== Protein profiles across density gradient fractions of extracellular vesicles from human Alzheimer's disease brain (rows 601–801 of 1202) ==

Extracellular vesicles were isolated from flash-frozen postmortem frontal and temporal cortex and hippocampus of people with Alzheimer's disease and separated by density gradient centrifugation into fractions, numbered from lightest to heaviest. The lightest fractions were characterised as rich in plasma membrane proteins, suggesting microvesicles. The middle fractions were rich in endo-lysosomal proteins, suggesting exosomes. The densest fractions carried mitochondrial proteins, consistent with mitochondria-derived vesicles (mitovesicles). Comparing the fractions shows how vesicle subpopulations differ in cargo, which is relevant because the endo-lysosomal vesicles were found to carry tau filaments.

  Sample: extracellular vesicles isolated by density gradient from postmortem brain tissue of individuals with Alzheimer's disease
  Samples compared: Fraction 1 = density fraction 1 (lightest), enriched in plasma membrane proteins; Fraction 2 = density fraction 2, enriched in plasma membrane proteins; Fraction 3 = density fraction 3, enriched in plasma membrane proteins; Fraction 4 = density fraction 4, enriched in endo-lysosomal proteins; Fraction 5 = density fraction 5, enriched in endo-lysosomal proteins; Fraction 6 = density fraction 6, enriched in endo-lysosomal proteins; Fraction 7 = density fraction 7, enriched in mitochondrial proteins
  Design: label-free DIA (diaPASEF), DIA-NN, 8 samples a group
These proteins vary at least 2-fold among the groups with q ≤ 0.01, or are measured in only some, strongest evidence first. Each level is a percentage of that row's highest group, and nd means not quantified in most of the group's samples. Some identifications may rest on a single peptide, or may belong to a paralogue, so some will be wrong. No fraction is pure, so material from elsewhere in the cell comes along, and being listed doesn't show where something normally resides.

gene,name,Fraction 1,Fraction 2,Fraction 3,Fraction 4,Fraction 5,Fraction 6,Fraction 7
TMED2,Transmembrane emp24 domain-containing protein 2,29,36,42,50,50,62,100
ME3,"NADP-dependent malic enzyme, mitochondrial",49,41,39,33,30,40,100
LANCL1,Glutathione S-transferase LANCL1,94,100,86,61,56,46,45
SYT1,Synaptotagmin-1,93,100,93,65,52,45,45
ATP1A1,Sodium/potassium-transporting ATPase subunit alpha-1,69,100,85,55,41,43,47
MTPN,Myotrophin,100,75,58,46,37,29,33
OMG,Oligodendrocyte-myelin glycoprotein,100,67,57,46,34,29,30
PSMA6,Proteasome subunit alpha type-6,70,100,78,48,34,32,34
ALDH4A1,"Delta-1-pyrroline-5-carboxylate dehydrogenase, mitochondrial",100,74,60,36,33,29,55
RAB21,Ras-related protein Rab-21,100,100,84,62,48,41,46
PLCB1,"1-phosphatidylinositol 4,5-bisphosphate phosphodiesterase beta-1",100,99,82,65,57,48,46
HACD3,Very-long-chain (3R)-3-hydroxyacyl-CoA dehydratase 3,40,51,60,84,98,92,100
PECAM1,Platelet endothelial cell adhesion molecule,61,96,100,64,39,30,38
ADPRS,ADP-ribosylhydrolase ARH3,100,77,60,39,31,28,28
FAM234B,Protein FAM234B,28,61,100,83,73,55,47
TJP1,Tight junction protein 1,32,31,37,62,81,100,87
NRAS/KRAS,GTPase NRas,83,100,58,36,24,20,20
HSPA9,"Stress-70 protein, mitochondrial",52,52,38,29,28,41,100
RIDA,2-iminobutanoate/2-iminopropanoate deaminase,100,95,77,50,39,32,45
ACOT7,Cytosolic acyl coenzyme A thioester hydrolase,100,92,86,60,46,37,42
DPP3,Dipeptidyl peptidase 3,100,74,55,44,36,25,32
TFRC,Transferrin receptor protein 1,24,79,100,76,54,49,38
HSPE1,"10 kDa heat shock protein, mitochondrial",68,62,46,30,28,45,100
ABAT,"4-aminobutyrate aminotransferase, mitochondrial",100,79,60,42,36,41,91
NPM1,Nucleophosmin,100,58,41,39,24,26,28
GRM2,Metabotropic glutamate receptor 2,100,93,84,57,39,44,50
TSN,Translin,100,76,66,57,43,37,41
WIPI2,WD repeat domain phosphoinositide-interacting protein 2,100,47,30,28,34,25,19
NMT2/NMT1,Glycylpeptide N-tetradecanoyltransferase 2,100,70,49,42,34,33,38
IGHG2/IGHG3,Immunoglobulin heavy constant gamma 2,100,70,58,39,17,18,19
NDRG3,Protein NDRG3,81,100,81,63,49,39,40
AP3D1,AP-3 complex subunit delta-1,36,55,68,76,100,93,90
GNAL/GNAS,Guanine nucleotide-binding protein G(olf) subunit alpha,100,83,64,67,54,45,31
RGS7BP,Regulator of G-protein signaling 7-binding protein,78,100,55,29,39,29,22
CPNE4,Copine-4,100,92,75,51,48,48,43
SNX4,Sorting nexin-4,26,28,56,79,100,86,70
NIPSNAP3A,Protein NipSnap homolog 3A,57,47,43,32,29,39,100
SGIP1,SH3-containing GRB2-like protein 3-interacting protein 1,98,100,76,63,62,48,33
LHPP,Phospholysine phosphohistidine inorganic pyrophosphate phosphatase,100,83,59,49,32,27,28
MYDGF,Myeloid-derived growth factor,29,49,59,61,60,89,100
CEND1,Cell cycle exit and neuronal differentiation protein 1,35,31,22,20,29,32,100
CPE,Carboxypeptidase E,38,70,88,100,81,65,45
PAM,Peptidyl-glycine alpha-amidating monooxygenase,46,68,81,100,73,57,38
ACADVL,"Very long-chain specific acyl-CoA dehydrogenase, mitochondrial",61,42,39,39,34,42,100
ENTPD3,Ectonucleoside triphosphate diphosphohydrolase 3,94,100,76,61,45,46,46
GNB4,Guanine nucleotide-binding protein subunit beta-4,100,91,73,53,43,35,33
PRDX4,Peroxiredoxin-4,29,49,57,47,55,67,100
SACM1L,Phosphatidylinositol-3-phosphatase SAC1,31,34,44,65,100,86,91
PLCXD3,PI-PLC X domain-containing protein 3,100,93,65,56,36,40,32
MEAK7,MTOR-associated protein MEAK7,100,95,72,84,59,47,31
ISYNA1,Inositol-3-phosphate synthase 1,100,78,75,47,41,37,33
TXNDC5,Thioredoxin domain-containing protein 5,32,44,55,67,62,87,100
NRXN3,Neurexin-3,100,89,64,58,43,34,41
ST13,Hsc70-interacting protein,94,100,92,67,59,44,42
CADM4,Cell adhesion molecule 4,92,100,84,58,39,45,33
PAICS,Bifunctional phosphoribosylaminoimidazole carboxylase/phosphoribosylaminoimidazole succinocarboxamide synthetase,100,100,75,48,39,37,49
TAGLN3,Transgelin-3,100,93,81,72,66,48,37
NIPSNAP3B,Protein NipSnap homolog 3B,76,45,40,32,29,41,100
FBXO2,F-box only protein 2,21,34,52,74,94,100,91
ERO1A,ERO1-like protein alpha,36,58,58,48,53,75,100
NAPG,Gamma-soluble NSF attachment protein,71,100,74,60,49,45,39
BCAT1,"Branched-chain-amino-acid aminotransferase, cytosolic",100,83,57,46,33,30,45
RAB4B,Ras-related protein Rab-4B,98,100,81,58,56,45,40
WASL,Actin nucleation-promoting factor WASL,100,91,68,53,38,35,30
DENR,Density-regulated protein,100,56,64,42,42,23,22
ABR,Active breakpoint cluster region-related protein,34,29,41,65,100,82,72
AIFM1,"Apoptosis-inducing factor 1, mitochondrial",42,45,40,25,28,36,100
RTN1,Reticulon-1,35,42,52,74,100,82,60
RPS27A,Ubiquitin-ribosomal protein eS31 fusion protein,100,74,66,52,44,38,49
RP2,Protein XRP2,100,82,92,56,47,43,38
SRM,Spermidine synthase,100,64,42,42,32,25,28
OXR1,Oxidation resistance protein 1,100,83,78,63,65,46,36
CPNE3,Copine-3,99,100,85,59,50,47,49
NECAB2,N-terminal EF-hand calcium-binding protein 2,95,100,83,61,47,43,49
NUDT3,Diphosphoinositol polyphosphate phosphohydrolase 1,88,100,73,64,51,50,31
NRCAM,Neuronal cell adhesion molecule,100,98,82,56,42,42,41
PRNP,Major prion protein,94,100,78,59,48,39,31
FBXL20,F-box/LRR-repeat protein 20,86,100,92,53,50,38,36
EEF1A2,Elongation factor 1-alpha 2,35,51,59,75,98,100,89
PSMB2,Proteasome subunit beta type-2,80,100,71,46,34,33,40
AMPH,Amphiphysin,100,84,69,75,76,57,34
CAV1,Caveolin-1,100,73,84,74,45,43,37
TPP2,Tripeptidyl-peptidase 2,100,82,80,62,48,47,44
NIT2,Omega-amidase NIT2,90,100,82,53,37,37,36
EIF2S1,Eukaryotic translation initiation factor 2 subunit 1,100,57,50,46,39,36,31
NT5DC3,5'-nucleotidase domain-containing protein 3,44,40,34,31,23,41,100
ACSL3,Fatty acid CoA ligase Acsl3,36,38,61,79,100,83,84
AKAP12,A-kinase anchor protein 12,100,87,77,68,65,52,35
YES1,Tyrosine-protein kinase Yes,30,42,59,85,100,90,89
MAP1B,Microtubule-associated protein 1B,100,75,66,62,62,51,42
CS,"Citrate synthase, mitochondrial",45,50,40,23,25,38,100
CTSB,Cathepsin B,100,85,87,77,51,43,38
ADD1,Alpha-adducin,45,41,51,79,100,76,61
FIBP,Acidic fibroblast growth factor intracellular-binding protein,37,62,76,86,100,77,99
MAP1LC3B2/MAP1LC3B,Microtubule-associated protein 1 light chain 3 beta 2,100,74,77,57,49,34,38
CARS1,"Cysteine--tRNA ligase, cytoplasmic",100,88,77,63,58,50,43
TSPAN2,Tetraspanin-2,100,90,73,60,42,40,38
SSBP1,"Single-stranded DNA-binding protein, mitochondrial",40,41,34,31,32,44,100
DAG1,Dystroglycan 1,100,76,71,56,37,44,37
STX1A,Syntaxin-1A,77,100,88,72,57,51,40
ARF6,ADP-ribosylation factor 6,31,34,52,73,95,100,79
SLC2A3,"Solute carrier family 2, facilitated glucose transporter member 3",70,100,91,54,43,41,53
ANKH,Mineralization regulator ANKH,28,80,100,89,79,59,70
GJA1,Gap junction alpha-1 protein,45,65,77,87,94,98,100
ADSL,Adenylosuccinate lyase,100,48,44,43,33,24,35
CNTNAP1,Contactin-associated protein 1,92,100,81,52,45,52,60
DSTN,Destrin,26,42,65,72,100,87,71
GNA13,Guanine nucleotide-binding protein subunit alpha-13,30,38,56,81,98,100,79
HEPACAM,Hepatic and glial cell adhesion molecule,34,61,89,100,97,96,75
MDH2,"Malate dehydrogenase, mitochondrial",65,60,51,30,29,41,100
GRM1,Metabotropic glutamate receptor 1,100,95,67,54,46,51,65
TST,Thiosulfate sulfurtransferase,100,69,50,48,29,30,54
GET3,ATPase GET3,39,39,58,86,99,100,82
PSME2,Proteasome activator complex subunit 2,100,69,54,53,52,37,33
HEBP1,Heme-binding protein 1,100,82,69,58,49,45,43
GAA,Lysosomal alpha-glucosidase,92,100,91,63,50,49,44
CSPG5,Chondroitin sulfate proteoglycan 5,89,88,91,100,89,55,34
CSTB,Cystatin-B,87,100,74,55,48,40,43
PHPT1,14 kDa phosphohistidine phosphatase,27,25,36,70,88,100,68
CRYZ,Quinone oxidoreductase,100,82,69,47,37,41,86
DPP6,A-type potassium channel modulatory protein DPP6,88,100,82,57,47,50,64
GNAI2,Guanine nucleotide-binding protein G(i) subunit alpha-2,82,100,87,66,58,54,40
MAPT,Microtubule-associated protein tau,100,83,72,61,52,47,42
PRRT2,Proline-rich transmembrane protein 2,66,100,76,50,47,37,34
SUMF2,Inactive C-alpha-formylglycine-generating enzyme 2,35,48,59,60,69,74,100
GPD1L,Glycerol-3-phosphate dehydrogenase 1-like protein,100,73,60,52,50,42,48
MPST,3-mercaptopyruvate sulfurtransferase,100,83,63,41,31,29,32
TTC7B,Tetratricopeptide repeat protein 7B,27,35,52,71,100,76,70
PIPOX,Peroxisomal sarcosine oxidase,23,37,28,41,41,46,100
EHD3,EH domain-containing protein 3,32,29,47,89,100,81,48
ITGAM,Integrin alpha-M,79,94,100,80,59,47,42
STOM,Stomatin,89,100,85,54,45,42,44
LRRC8A,Volume-regulated anion channel subunit LRRC8A,39,70,83,70,63,71,100
EPB41L3,Band 4.1-like protein 3,36,43,49,75,100,81,64
PPP2R1A,Serine/threonine-protein phosphatase 2A 65 kDa regulatory subunit A alpha isoform,37,48,59,83,100,85,76
YWHAH,14-3-3 protein eta,32,48,60,79,100,88,81
SPTBN1,"Spectrin beta chain, non-erythrocytic 1",47,50,56,81,100,89,76
PCCA,"Propionyl-CoA carboxylase alpha chain, mitochondrial",74,45,40,40,32,41,100
BCAN,Brevican core protein,100,95,77,59,39,46,76
RAB1A/RAB1B,Ras-related protein Rab-1A,74,100,77,62,52,46,42
WDR1,WD repeat-containing protein 1,27,43,63,86,98,100,84
CNPY3,Protein canopy homolog 3,30,49,48,70,71,71,100
HSPA5,Endoplasmic reticulum chaperone BiP,38,58,61,58,61,78,100
TNR,Tenascin-R,100,96,68,39,35,44,48
AP3S1,AP-3 complex subunit sigma-1,24,36,62,73,100,89,100
FN3KRP,Ketosamine-3-kinase,81,100,73,44,39,37,38
PCCB,"Propionyl-CoA carboxylase beta chain, mitochondrial",55,47,46,36,32,46,100
GATM,"Glycine amidinotransferase, mitochondrial",100,76,65,46,41,43,74
ICAM5,Intercellular adhesion molecule 5,72,100,84,60,37,42,43
SLC6A9,Sodium- and chloride-dependent glycine transporter 1,32,67,85,68,68,91,100
CALU,Calumenin,34,46,63,65,66,82,100
TSNAX,Translin-associated protein X,100,76,64,47,36,30,32
MAP2K1,Dual specificity mitogen-activated protein kinase kinase 1,27,26,38,61,100,78,48
APLP2,Amyloid beta precursor like protein 2,38,73,100,97,71,53,41
RABL6,Rab-like protein 6,100,74,64,64,61,47,38
LYPLA1,Acyl-protein thioesterase 1,100,84,63,43,41,33,45
SCG3,Secretogranin-3,37,69,96,100,77,53,51
DPP7,Dipeptidyl peptidase 2,79,100,89,77,55,41,36
ADD2,Beta-adducin,41,41,55,76,100,74,44
MYH14,Myosin-14,44,33,34,66,100,90,98
SBDS,Ribosome maturation protein SBDS,100,62,70,60,46,46,31
ANXA11,Annexin A11,43,47,42,36,33,64,100
CAB39L,Calcium-binding protein 39-like,100,92,86,70,52,45,30
ESYT1,Extended synaptotagmin-1,33,43,57,78,100,81,64
VAT1,Synaptic vesicle membrane protein VAT-1 homolog,100,94,82,64,52,47,56
FABP7,"Fatty acid-binding protein, brain",100,82,69,55,49,43,37
TMEM163,Transmembrane protein 163,97,100,87,61,62,41,37
UBE2V1/UBE2V2,Ubiquitin-conjugating enzyme E2 variant 1,90,100,80,50,40,38,40
PRKCE,Protein kinase C epsilon type,33,34,54,90,100,78,70
GNG2,Guanine nucleotide-binding protein G(I)/G(S)/G(O) subunit gamma-2,60,100,69,33,25,32,65
SLC1A2,Excitatory amino acid transporter 2,43,78,86,79,81,79,100
SNAP91/PICALM,Clathrin coat assembly protein AP180,100,91,75,60,48,41,38
HSPD1,"60 kDa heat shock protein, mitochondrial",100,69,48,40,35,42,80
TCIRG1/ATP6V0A1/ATP6V0A4/…,V-type proton ATPase 116 kDa subunit a 3,38,89,100,75,74,71,79
RELCH,RAB11-binding protein RELCH,22,22,40,99,100,83,54
SOD2,"Superoxide dismutase [Mn], mitochondrial",91,70,53,40,36,41,100
CPLX2,Complexin-2,95,100,85,71,51,38,40
GNAQ,Guanine nucleotide-binding protein G(q) subunit alpha,88,100,77,61,55,51,49
NFASC,Neurofascin,93,100,81,60,48,48,63
GM2A,Ganglioside GM2 activator,100,50,50,37,32,25,26
MTAP,S-methyl-5'-thioadenosine phosphorylase,100,93,69,57,46,33,43
CD200,OX-2 membrane glycoprotein,86,100,63,45,36,38,42
STMN1,Stathmin,100,78,86,41,33,23,36
GSTM2,Glutathione S-transferase Mu 2,100,87,66,59,56,49,47
CAPN1,Calpain-1 catalytic subunit,100,97,84,66,55,50,49
CSE1L,Exportin-2,32,41,50,77,90,94,100
SLC1A3/SLC1A6,Excitatory amino acid transporter 1,29,69,74,47,52,71,100
WASF1,Actin-binding protein WASF1,100,78,81,75,78,53,35
ATP6V1G1,V-type proton ATPase subunit G 1,85,83,100,71,45,37,38
GGCT,Gamma-glutamylcyclotransferase,86,100,74,49,40,33,37
ALDH2,"Aldehyde dehydrogenase, mitochondrial",97,88,70,42,37,52,100
GMPPB,Mannose-1-phosphate guanylyltransferase catalytic subunit beta,100,88,77,66,55,44,37
KIF5C,Kinesin heavy chain isoform 5C,38,42,45,72,100,81,60
TBCB,Tubulin-folding cofactor B,29,36,52,69,100,87,73
L1CAM,Neural cell adhesion molecule L1,100,91,93,77,57,45,50
ALDH9A1,4-trimethylaminobutyraldehyde dehydrogenase,92,100,75,51,41,42,60
TXNDC17,Thioredoxin domain-containing protein 17,100,73,69,56,50,44,33
GNAS,Guanine nucleotide-binding protein G(s) subunit alpha isoforms XLas,100,89,82,66,56,52,49
AHNAK,Neuroblast differentiation-associated protein AHNAK,89,100,92,74,73,57,38
UBE2N,Ubiquitin-conjugating enzyme E2 N,90,100,86,68,71,55,44
TUBB/TUBB4B/TUBB3/…,Tubulin beta chain,59,38,44,80,100,75,33